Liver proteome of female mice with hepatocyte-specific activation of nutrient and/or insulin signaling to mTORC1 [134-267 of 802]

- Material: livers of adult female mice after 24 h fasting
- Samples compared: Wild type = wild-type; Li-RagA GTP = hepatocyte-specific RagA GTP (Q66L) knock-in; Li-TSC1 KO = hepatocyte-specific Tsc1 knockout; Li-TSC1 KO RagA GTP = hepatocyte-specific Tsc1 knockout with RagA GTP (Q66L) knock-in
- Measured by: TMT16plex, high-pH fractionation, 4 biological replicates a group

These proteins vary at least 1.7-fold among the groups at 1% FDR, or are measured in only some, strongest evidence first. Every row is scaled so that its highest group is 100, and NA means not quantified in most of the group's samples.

- Afmid, Kynurenine formamidase [Q8K4H1]	Wild type = 100, Li-RagA GTP = 97, Li-TSC1 KO = 74, Li-TSC1 KO RagA GTP = 39
- Rasal1, RasGAP-activating-like protein 1 [Q9Z268]	Wild type = 34, Li-RagA GTP = 37, Li-TSC1 KO = 41, Li-TSC1 KO RagA GTP = 100
- Aspdh, Aspartate dehydrogenase domain-containing protein [Q9DCQ2]	Wild type = 100, Li-RagA GTP = 90, Li-TSC1 KO = 77, Li-TSC1 KO RagA GTP = 43
- Hp, Haptoglobin [Q61646]	Wild type = 56, Li-RagA GTP = 44, Li-TSC1 KO = 30, Li-TSC1 KO RagA GTP = 100
- Tnn, Tenascin-N [Q80Z71]	Wild type = 100, Li-RagA GTP = 71, Li-TSC1 KO = 46, Li-TSC1 KO RagA GTP = 28
- Tm4sf4, Transmembrane 4 L6 family member 4 [Q91XD3]	Wild type = 31, Li-RagA GTP = 46, Li-TSC1 KO = 57, Li-TSC1 KO RagA GTP = 100
- Oat, Ornithine aminotransferase, mitochondrial [P29758]	Wild type = 78, Li-RagA GTP = 100, Li-TSC1 KO = 65, Li-TSC1 KO RagA GTP = 27
- Camp, Cathelicidin antimicrobial peptide [P51437]	Wild type = 34, Li-RagA GTP = 31, Li-TSC1 KO = 31, Li-TSC1 KO RagA GTP = 100
- Insig2, Insulin-induced gene 2 protein [Q91WG1]	Wild type = 100, Li-RagA GTP = 78, Li-TSC1 KO = 86, Li-TSC1 KO RagA GTP = 39
- Cyp2b10, Cytochrome P450 [Q9WUD0]	Wild type = 56, Li-RagA GTP = 76, Li-TSC1 KO = 100, Li-TSC1 KO RagA GTP = 35
- Abcc2, ATP-binding cassette sub-family C member 2 [Q8VI47]	Wild type = 100, Li-RagA GTP = 94, Li-TSC1 KO = 82, Li-TSC1 KO RagA GTP = 44
- Tsc2, Tuberin [Q61037]	Wild type = 83, Li-RagA GTP = 100, Li-TSC1 KO = 45, Li-TSC1 KO RagA GTP = 44
- Tia1, Cytotoxic granule associated RNA binding protein TIA1 [P52912]	Wild type = 40, Li-RagA GTP = 41, Li-TSC1 KO = 62, Li-TSC1 KO RagA GTP = 100
- Anxa1, Annexin A1 [P10107]	Wild type = 37, Li-RagA GTP = 34, Li-TSC1 KO = 43, Li-TSC1 KO RagA GTP = 100
- Npc1l1, NPC1-like intracellular cholesterol transporter 1 [Q6T3U4]	Wild type = 41, Li-RagA GTP = 44, Li-TSC1 KO = 35, Li-TSC1 KO RagA GTP = 100
- Ces2a, Pyrethroid hydrolase Ces2a [Q8QZR3]	Wild type = 100, Li-RagA GTP = 79, Li-TSC1 KO = 47, Li-TSC1 KO RagA GTP = 38
- C6, Complement component C6 [E9Q6D8]	Wild type = 44, Li-RagA GTP = 44, Li-TSC1 KO = 49, Li-TSC1 KO RagA GTP = 100
- Ces1d, Carboxylesterase 1D [Q8VCT4]	Wild type = 100, Li-RagA GTP = 89, Li-TSC1 KO = 53, Li-TSC1 KO RagA GTP = 35
- Sptb, Spectrin beta chain, erythrocytic [P15508]	Wild type = 100, Li-RagA GTP = 74, Li-TSC1 KO = 56, Li-TSC1 KO RagA GTP = 32
- Clca3a1, Calcium-activated chloride channel regulator 3A-1 [Q9QX15]	Wild type = 45, Li-RagA GTP = 41, Li-TSC1 KO = 35, Li-TSC1 KO RagA GTP = 100
- Rraga/Rragb, Ras-related GTP-binding protein A [Q80X95]	Wild type = 73, Li-RagA GTP = 44, Li-TSC1 KO = 100, Li-TSC1 KO RagA GTP = 42
- Acot9/Acot10, Acyl-coenzyme A thioesterase 9, mitochondrial [Q9R0X4]	Wild type = 44, Li-RagA GTP = 46, Li-TSC1 KO = 47, Li-TSC1 KO RagA GTP = 100
- Spp1, Osteopontin [P10923]	Wild type = 38, Li-RagA GTP = 36, Li-TSC1 KO = 48, Li-TSC1 KO RagA GTP = 100
- Gas2, Growth arrest-specific protein 2 [P11862]	Wild type = 39, Li-RagA GTP = 49, Li-TSC1 KO = 88, Li-TSC1 KO RagA GTP = 100
- Cd63, CD63 antigen [P41731]	Wild type = 37, Li-RagA GTP = 40, Li-TSC1 KO = 58, Li-TSC1 KO RagA GTP = 100
- Serpinb6, Serpin B6 [Q60854]	Wild type = 43, Li-RagA GTP = 41, Li-TSC1 KO = 54, Li-TSC1 KO RagA GTP = 100
- Sec11c, Signal peptidase complex catalytic subunit SEC11C [Q9D8V7]	Wild type = 46, Li-RagA GTP = 49, Li-TSC1 KO = 44, Li-TSC1 KO RagA GTP = 100
- Enah, Protein enabled homolog [Q03173]	Wild type = 31, Li-RagA GTP = 30, Li-TSC1 KO = 72, Li-TSC1 KO RagA GTP = 100
- Lipa, Lysosomal acid lipase/cholesteryl ester hydrolase [Q9Z0M5]	Wild type = 100, Li-RagA GTP = 78, Li-TSC1 KO = 55, Li-TSC1 KO RagA GTP = 44
- Cyp3a41a, Cytochrome P450 3A41 [Q9JMA7]	Wild type = 100, Li-RagA GTP = 24, Li-TSC1 KO = 40, Li-TSC1 KO RagA GTP = 12
- Serpinh1, Serpin H1 [P19324]	Wild type = 45, Li-RagA GTP = 43, Li-TSC1 KO = 56, Li-TSC1 KO RagA GTP = 100
- Cyp2e1, Cytochrome P450 2E1 [Q05421]	Wild type = 100, Li-RagA GTP = 81, Li-TSC1 KO = 84, Li-TSC1 KO RagA GTP = 37
- Col14a1, Collagen alpha-1(XIV) chain [Q80X19]	Wild type = 43, Li-RagA GTP = 36, Li-TSC1 KO = 45, Li-TSC1 KO RagA GTP = 100
- Anxa5, Annexin A5 [P48036]	Wild type = 39, Li-RagA GTP = 37, Li-TSC1 KO = 74, Li-TSC1 KO RagA GTP = 100
- Pdk4, [Pyruvate dehydrogenase (acetyl-transferring)] kinase isozyme 4, mitochondrial [O70571]	Wild type = 100, Li-RagA GTP = 74, Li-TSC1 KO = 65, Li-TSC1 KO RagA GTP = 30
- Ahnak, AHNAK nucleoprotein [E9Q616]	Wild type = 41, Li-RagA GTP = 40, Li-TSC1 KO = 57, Li-TSC1 KO RagA GTP = 100
- Epb41l1, Band 4.1-like protein 1 [Q9Z2H5]	Wild type = 33, Li-RagA GTP = 40, Li-TSC1 KO = 35, Li-TSC1 KO RagA GTP = 100
- Myh10, Myosin-10 [Q61879]	Wild type = 41, Li-RagA GTP = 49, Li-TSC1 KO = 63, Li-TSC1 KO RagA GTP = 100
- Taf6l, TAF6-like RNA polymerase II p300/CBP-associated factor-associated factor 65 kDa subunit 6L [Q8R2K4]	Wild type = 80, Li-RagA GTP = 100, Li-TSC1 KO = 59, Li-TSC1 KO RagA GTP = 32
- Apoa4, Apolipoprotein A-IV [P06728]	Wild type = 100, Li-RagA GTP = 71, Li-TSC1 KO = 66, Li-TSC1 KO RagA GTP = 31
- Lhpp, Phospholysine phosphohistidine inorganic pyrophosphate phosphatase [Q9D7I5]	Wild type = 100, Li-RagA GTP = 89, Li-TSC1 KO = 74, Li-TSC1 KO RagA GTP = 37
- Slc30a10, Calcium/manganese antiporter SLC30A10 [Q3UVU3]	Wild type = 100, Li-RagA GTP = 69, Li-TSC1 KO = 72, Li-TSC1 KO RagA GTP = 37
- Ifi27l2b, Interferon alpha-inducible protein 27-like protein 2B [Q8VC49]	Wild type = 33, Li-RagA GTP = 42, Li-TSC1 KO = 37, Li-TSC1 KO RagA GTP = 100
- Ttc39a, Tetratricopeptide repeat protein 39A [A2ACP1]	Wild type = 38, Li-RagA GTP = 51, Li-TSC1 KO = 77, Li-TSC1 KO RagA GTP = 100
- Cyp4b1, Cytochrome P450 4B1 [Q64462]	Wild type = 100, Li-RagA GTP = 90, Li-TSC1 KO = 78, Li-TSC1 KO RagA GTP = 44
- Mup3, Major urinary protein 3 [P04939]	Wild type = 100, Li-RagA GTP = 80, Li-TSC1 KO = 63, Li-TSC1 KO RagA GTP = 32
- Psph, Phosphoserine phosphatase [Q99LS3]	Wild type = 40, Li-RagA GTP = 49, Li-TSC1 KO = 52, Li-TSC1 KO RagA GTP = 100
- Kcnn2/Kcnn3, Small conductance calcium-activated potassium channel protein 2 [P58390]	Wild type = 37, Li-RagA GTP = 39, Li-TSC1 KO = 100, Li-TSC1 KO RagA GTP = 91
- Rdh16f2, Cis-retinol/3alpha hydroxysterol short-chain dehydrogenase-like protein [Q8K3M1]	Wild type = 83, Li-RagA GTP = 100, Li-TSC1 KO = 66, Li-TSC1 KO RagA GTP = 42
- Ep400, E1A-binding protein p400 [Q8CHI8]	Wild type = 41, Li-RagA GTP = 41, Li-TSC1 KO = 46, Li-TSC1 KO RagA GTP = 100
- Tmed3, Transmembrane emp24 domain-containing protein 3 [Q78IS1]	Wild type = 45, Li-RagA GTP = 46, Li-TSC1 KO = 48, Li-TSC1 KO RagA GTP = 100
- Cyp17a1, Steroid 17-alpha-hydroxylase/17,20 lyase [P27786]	Wild type = 80, Li-RagA GTP = 100, Li-TSC1 KO = 90, Li-TSC1 KO RagA GTP = 32
- Eci1, Enoyl-CoA delta isomerase 1, mitochondrial [P42125]	Wild type = 100, Li-RagA GTP = 86, Li-TSC1 KO = 70, Li-TSC1 KO RagA GTP = 42
- Ak1, Adenylate kinase isoenzyme 1 [Q9R0Y5]	Wild type = 34, Li-RagA GTP = 34, Li-TSC1 KO = 52, Li-TSC1 KO RagA GTP = 100
- Ehhadh, Peroxisomal bifunctional enzyme [Q9DBM2]	Wild type = 100, Li-RagA GTP = 95, Li-TSC1 KO = 63, Li-TSC1 KO RagA GTP = 38
- Gys2, Glycogen [starch] synthase, liver [Q8VCB3]	Wild type = 100, Li-RagA GTP = 97, Li-TSC1 KO = 90, Li-TSC1 KO RagA GTP = 45
- Acadl, Long-chain specific acyl-CoA dehydrogenase, mitochondrial [P51174]	Wild type = 100, Li-RagA GTP = 90, Li-TSC1 KO = 70, Li-TSC1 KO RagA GTP = 47
- Tmem143, Transmembrane protein 143 [Q8VD26]	Wild type = 100, Li-RagA GTP = 75, Li-TSC1 KO = 72, Li-TSC1 KO RagA GTP = 44
- Decr1, 2,4-dienoyl-CoA reductase [(3E)-enoyl-CoA-producing], mitochondrial [Q9CQ62]	Wild type = 100, Li-RagA GTP = 81, Li-TSC1 KO = 65, Li-TSC1 KO RagA GTP = 43
- Cyp8b1, 7-alpha-hydroxycholest-4-en-3-one 12-alpha-hydroxylase [O88962]	Wild type = 71, Li-RagA GTP = 100, Li-TSC1 KO = 90, Li-TSC1 KO RagA GTP = 39
- Ehd3, EH domain-containing protein 3 [Q9QXY6]	Wild type = 100, Li-RagA GTP = 91, Li-TSC1 KO = 79, Li-TSC1 KO RagA GTP = 49
- Dpp4, Dipeptidyl peptidase 4 [P28843]	Wild type = 83, Li-RagA GTP = 83, Li-TSC1 KO = 100, Li-TSC1 KO RagA GTP = 43
- Apol9b, Apolipoprotein L 9b [Q8C7I4]	Wild type = 36, Li-RagA GTP = 77, Li-TSC1 KO = 100, Li-TSC1 KO RagA GTP = 83
- Col5a2, Collagen alpha-2(V) chain [Q3U962]	Wild type = 40, Li-RagA GTP = 40, Li-TSC1 KO = 52, Li-TSC1 KO RagA GTP = 100
- Vim, Vimentin [P20152]	Wild type = 44, Li-RagA GTP = 40, Li-TSC1 KO = 57, Li-TSC1 KO RagA GTP = 100
- Abcg8, ATP-binding cassette sub-family G member 8 [Q9DBM0]	Wild type = 100, Li-RagA GTP = 83, Li-TSC1 KO = 63, Li-TSC1 KO RagA GTP = 44
- Slc22a27, Solute carrier family 22 member 27 [Q76M72]	Wild type = 100, Li-RagA GTP = 79, Li-TSC1 KO = 63, Li-TSC1 KO RagA GTP = 38
- Eppk1, Epiplakin [Q8R0W0]	Wild type = 40, Li-RagA GTP = 43, Li-TSC1 KO = 44, Li-TSC1 KO RagA GTP = 100
- Tspan7, Tetraspanin-7 [Q62283]	Wild type = 100, Li-RagA GTP = 84, Li-TSC1 KO = 69, Li-TSC1 KO RagA GTP = 44
- Stmn1, Stathmin [P54227]	Wild type = 44, Li-RagA GTP = 45, Li-TSC1 KO = 57, Li-TSC1 KO RagA GTP = 100
- Fabp1, Fatty acid-binding protein, liver [P12710]	Wild type = 100, Li-RagA GTP = 62, Li-TSC1 KO = 78, Li-TSC1 KO RagA GTP = 30
- Sult1a1, Sulfotransferase [E9QNL5]	Wild type = 100, Li-RagA GTP = 83, Li-TSC1 KO = 61, Li-TSC1 KO RagA GTP = 33
- Paqr9, Membrane progesterone receptor epsilon [Q6TCG2]	Wild type = 100, Li-RagA GTP = 64, Li-TSC1 KO = 70, Li-TSC1 KO RagA GTP = 44
- Rbm3, RNA-binding protein 3 [O89086]	Wild type = 39, Li-RagA GTP = 42, Li-TSC1 KO = 44, Li-TSC1 KO RagA GTP = 100
- Vnn1, Pantetheinase [Q9Z0K8]	Wild type = 100, Li-RagA GTP = 62, Li-TSC1 KO = 65, Li-TSC1 KO RagA GTP = 32
- Cpox, Oxygen-dependent coproporphyrinogen-III oxidase, mitochondrial [P36552]	Wild type = 100, Li-RagA GTP = 77, Li-TSC1 KO = 68, Li-TSC1 KO RagA GTP = 45
- Pank1, Pantothenate kinase 1 [Q8K4K6]	Wild type = 100, Li-RagA GTP = 96, Li-TSC1 KO = 88, Li-TSC1 KO RagA GTP = 49
- Epb42, Protein 4.2 [P49222]	Wild type = 100, Li-RagA GTP = 74, Li-TSC1 KO = 59, Li-TSC1 KO RagA GTP = 35
- Sh3bgr, SH3 domain-binding glutamic acid-rich protein [Q9WUZ7]	Wild type = 43, Li-RagA GTP = 48, Li-TSC1 KO = 50, Li-TSC1 KO RagA GTP = 100
- Lrg1, Leucine-rich HEV glycoprotein [Q91XL1]	Wild type = 64, Li-RagA GTP = 47, Li-TSC1 KO = 41, Li-TSC1 KO RagA GTP = 100
- Crybg1, Crystallin beta-gamma domain containing 1 [E9PVP1]	Wild type = 46, Li-RagA GTP = 53, Li-TSC1 KO = 53, Li-TSC1 KO RagA GTP = 100
- Apol9a, Apol9a protein [Q8VDU3]	Wild type = 34, Li-RagA GTP = 71, Li-TSC1 KO = 88, Li-TSC1 KO RagA GTP = 100
- Slco1a1, Solute carrier organic anion transporter family member 1A1 [Q9QXZ6]	Wild type = 100, Li-RagA GTP = 15, Li-TSC1 KO = 11, Li-TSC1 KO RagA GTP = 11
- Cbr3, Carbonyl reductase [NADPH] 3 [Q8K354]	Wild type = 43, Li-RagA GTP = 40, Li-TSC1 KO = 48, Li-TSC1 KO RagA GTP = 100
- Vwa8, von Willebrand factor A domain-containing protein 8 [Q8CC88]	Wild type = 100, Li-RagA GTP = 80, Li-TSC1 KO = 75, Li-TSC1 KO RagA GTP = 44
- Tmem43, Transmembrane protein 43 [Q9DBS1]	Wild type = 49, Li-RagA GTP = 54, Li-TSC1 KO = 64, Li-TSC1 KO RagA GTP = 100
- Cyp2a22, Cytochrome P450 [B2RXZ2]	Wild type = 100, Li-RagA GTP = 24, Li-TSC1 KO = 42, Li-TSC1 KO RagA GTP = 18
- St3gal5, Lactosylceramide alpha-2,3-sialyltransferase [O88829]	Wild type = 100, Li-RagA GTP = 85, Li-TSC1 KO = 73, Li-TSC1 KO RagA GTP = 42
- Ank1, Ankyrin-1 [Q02357]	Wild type = 100, Li-RagA GTP = 74, Li-TSC1 KO = 57, Li-TSC1 KO RagA GTP = 36
- Slc1a2, Excitatory amino acid transporter 2 [P43006]	Wild type = 69, Li-RagA GTP = 78, Li-TSC1 KO = 100, Li-TSC1 KO RagA GTP = 37
- Slc43a1, Large neutral amino acids transporter small subunit 3 [Q8BSM7]	Wild type = 100, Li-RagA GTP = 96, Li-TSC1 KO = 75, Li-TSC1 KO RagA GTP = 39
- Pdzk1, Na(+)/H(+) exchange regulatory cofactor NHE-RF3 [Q9JIL4]	Wild type = 100, Li-RagA GTP = 91, Li-TSC1 KO = 83, Li-TSC1 KO RagA GTP = 46
- Acacb, Acetyl-CoA carboxylase 2 [E9Q4Z2]	Wild type = 59, Li-RagA GTP = 72, Li-TSC1 KO = 100, Li-TSC1 KO RagA GTP = 31
- Akr1b7, Aldo-keto reductase family 1 member B7 [P21300]	Wild type = 38, Li-RagA GTP = 45, Li-TSC1 KO = 45, Li-TSC1 KO RagA GTP = 100
- 2200002D01Rik, RIKEN cDNA 2200002D01 gene [Q9D809]	Wild type = 41, Li-RagA GTP = 35, Li-TSC1 KO = 37, Li-TSC1 KO RagA GTP = 100
- Cd177, CD177 antigen [Q8R2S8]	Wild type = 39, Li-RagA GTP = 34, Li-TSC1 KO = 34, Li-TSC1 KO RagA GTP = 100
- Col1a1, Collagen alpha-1(I) chain [P11087]	Wild type = 31, Li-RagA GTP = 31, Li-TSC1 KO = 33, Li-TSC1 KO RagA GTP = 100
- Fhl3, Four and a half LIM domains protein 3 [Q9R059]	Wild type = 40, Li-RagA GTP = 39, Li-TSC1 KO = 46, Li-TSC1 KO RagA GTP = 100
- Cstb, Cystatin-B [Q62426]	Wild type = 50, Li-RagA GTP = 46, Li-TSC1 KO = 55, Li-TSC1 KO RagA GTP = 100
- Ugt1a10, UDP-glucuronosyltransferase [E9PXN7]	Wild type = 100, Li-RagA GTP = 76, Li-TSC1 KO = 55, Li-TSC1 KO RagA GTP = 38
- Tkfc, Triokinase/FMN cyclase [Q8VC30]	Wild type = 100, Li-RagA GTP = 81, Li-TSC1 KO = 76, Li-TSC1 KO RagA GTP = 43
- Rhoc, Rho-related GTP-binding protein RhoC [Q62159]	Wild type = 46, Li-RagA GTP = 49, Li-TSC1 KO = 55, Li-TSC1 KO RagA GTP = 100
- Add2, Beta-adducin [Q9QYB8]	Wild type = 100, Li-RagA GTP = 78, Li-TSC1 KO = 61, Li-TSC1 KO RagA GTP = 38
- Tax1bp3, Tax1-binding protein 3 [Q9DBG9]	Wild type = 49, Li-RagA GTP = 55, Li-TSC1 KO = 55, Li-TSC1 KO RagA GTP = 100
- Mup6/Mup18/Mup11/…, Major urinary protein 6 [P02762]	Wild type = 98, Li-RagA GTP = 100, Li-TSC1 KO = 75, Li-TSC1 KO RagA GTP = 27
- Pip5k1a, Phosphatidylinositol 4-phosphate 5-kinase type-1 alpha [P70182]	Wild type = 100, Li-RagA GTP = 76, Li-TSC1 KO = 73, Li-TSC1 KO RagA GTP = 46
- Etfdh, Electron transfer flavoprotein-ubiquinone oxidoreductase, mitochondrial [Q921G7]	Wild type = 100, Li-RagA GTP = 88, Li-TSC1 KO = 78, Li-TSC1 KO RagA GTP = 47
- Acaa2, 3-ketoacyl-CoA thiolase, mitochondrial [Q8BWT1]	Wild type = 100, Li-RagA GTP = 89, Li-TSC1 KO = 67, Li-TSC1 KO RagA GTP = 48
- Lasp1, LIM and SH3 domain protein 1 [Q61792]	Wild type = 50, Li-RagA GTP = 54, Li-TSC1 KO = 58, Li-TSC1 KO RagA GTP = 100
- Cyp2a4, Cytochrome P450 2A4 [P15392]	Wild type = 100, Li-RagA GTP = 61, Li-TSC1 KO = 41, Li-TSC1 KO RagA GTP = 26
- Pygb, Glycogen phosphorylase, brain form [Q8CI94]	Wild type = 42, Li-RagA GTP = 44, Li-TSC1 KO = 59, Li-TSC1 KO RagA GTP = 100
- Them4, Acyl-coenzyme A thioesterase THEM4 [Q3UUI3]	Wild type = 100, Li-RagA GTP = 88, Li-TSC1 KO = 54, Li-TSC1 KO RagA GTP = 46
- Tnfaip8l1, Tumor necrosis factor alpha-induced protein 8-like protein 1 [Q8K288]	Wild type = 100, Li-RagA GTP = 93, Li-TSC1 KO = 92, Li-TSC1 KO RagA GTP = 43
- Ugdh, UDP-glucose 6-dehydrogenase [O70475]	Wild type = 40, Li-RagA GTP = 43, Li-TSC1 KO = 46, Li-TSC1 KO RagA GTP = 100
- Rbp1, Retinol-binding protein 1 [Q00915]	Wild type = 40, Li-RagA GTP = 32, Li-TSC1 KO = 42, Li-TSC1 KO RagA GTP = 100
- Lrrfip1, Leucine-rich repeat flightless-interacting protein 1 [Q3UZ39]	Wild type = 50, Li-RagA GTP = 54, Li-TSC1 KO = 66, Li-TSC1 KO RagA GTP = 100
- S100a4, Protein S100-A4 [P07091]	Wild type = 49, Li-RagA GTP = 50, Li-TSC1 KO = 56, Li-TSC1 KO RagA GTP = 100
- Acsm1, Acyl-coenzyme A synthetase ACSM1, mitochondrial [Q91VA0]	Wild type = 100, Li-RagA GTP = 91, Li-TSC1 KO = 65, Li-TSC1 KO RagA GTP = 46
- Slc35b3, Adenosine 3'-phospho 5'-phosphosulfate transporter 2 [Q922Q5]	Wild type = 39, Li-RagA GTP = 41, Li-TSC1 KO = 59, Li-TSC1 KO RagA GTP = 100
- Cd2ap, CD2-associated protein [Q9JLQ0]	Wild type = 51, Li-RagA GTP = 51, Li-TSC1 KO = 59, Li-TSC1 KO RagA GTP = 100
- Igha, Ig alpha chain C region [P01878]	Wild type = 42, Li-RagA GTP = 34, Li-TSC1 KO = 35, Li-TSC1 KO RagA GTP = 100
- Alkbh6, Probable RNA/DNA demethylase ALKBH6 [Q8K2U2]	Wild type = 90, Li-RagA GTP = 100, Li-TSC1 KO = 99, Li-TSC1 KO RagA GTP = 44
- Alb, Albumin [P07724]	Wild type = 100, Li-RagA GTP = 70, Li-TSC1 KO = 57, Li-TSC1 KO RagA GTP = 34
- Gpd2, Glycerol-3-phosphate dehydrogenase, mitochondrial [Q64521]	Wild type = 100, Li-RagA GTP = 82, Li-TSC1 KO = 82, Li-TSC1 KO RagA GTP = 46
- Acsl6, Long-chain-fatty-acid--CoA ligase 6 [Q91WC3]	Wild type = 100, Li-RagA GTP = 94, Li-TSC1 KO = 88, Li-TSC1 KO RagA GTP = 44
- C9, Complement component C9 [P06683]	Wild type = 41, Li-RagA GTP = 41, Li-TSC1 KO = 49, Li-TSC1 KO RagA GTP = 100
- Slc16a7, Monocarboxylate transporter 2 [O70451]	Wild type = 85, Li-RagA GTP = 69, Li-TSC1 KO = 100, Li-TSC1 KO RagA GTP = 40
- Clec4g, C-type lectin domain family 4 member G [Q8BNX1]	Wild type = 100, Li-RagA GTP = 99, Li-TSC1 KO = 97, Li-TSC1 KO RagA GTP = 51
- Rragc, Ras-related GTP-binding protein C [Q99K70]	Wild type = 72, Li-RagA GTP = 51, Li-TSC1 KO = 100, Li-TSC1 KO RagA GTP = 52
- A1bg, Alpha-1B-glycoprotein [Q19LI2]	Wild type = 100, Li-RagA GTP = 29, Li-TSC1 KO = 30, Li-TSC1 KO RagA GTP = 22
- Rabepk, Rab9 effector protein with kelch motifs [Q8VCH5]	Wild type = 38, Li-RagA GTP = 45, Li-TSC1 KO = 57, Li-TSC1 KO RagA GTP = 100
- H1-1, Histone H1.1 [P43275]	Wild type = 45, Li-RagA GTP = 51, Li-TSC1 KO = 58, Li-TSC1 KO RagA GTP = 100
- Unc13b, Protein unc-13 homolog B [Q9Z1N9]	Wild type = 40, Li-RagA GTP = 43, Li-TSC1 KO = 41, Li-TSC1 KO RagA GTP = 100
- Elovl5, Very long chain fatty acid elongase 5 [Q8BHI7]	Wild type = 100, Li-RagA GTP = 99, Li-TSC1 KO = 92, Li-TSC1 KO RagA GTP = 46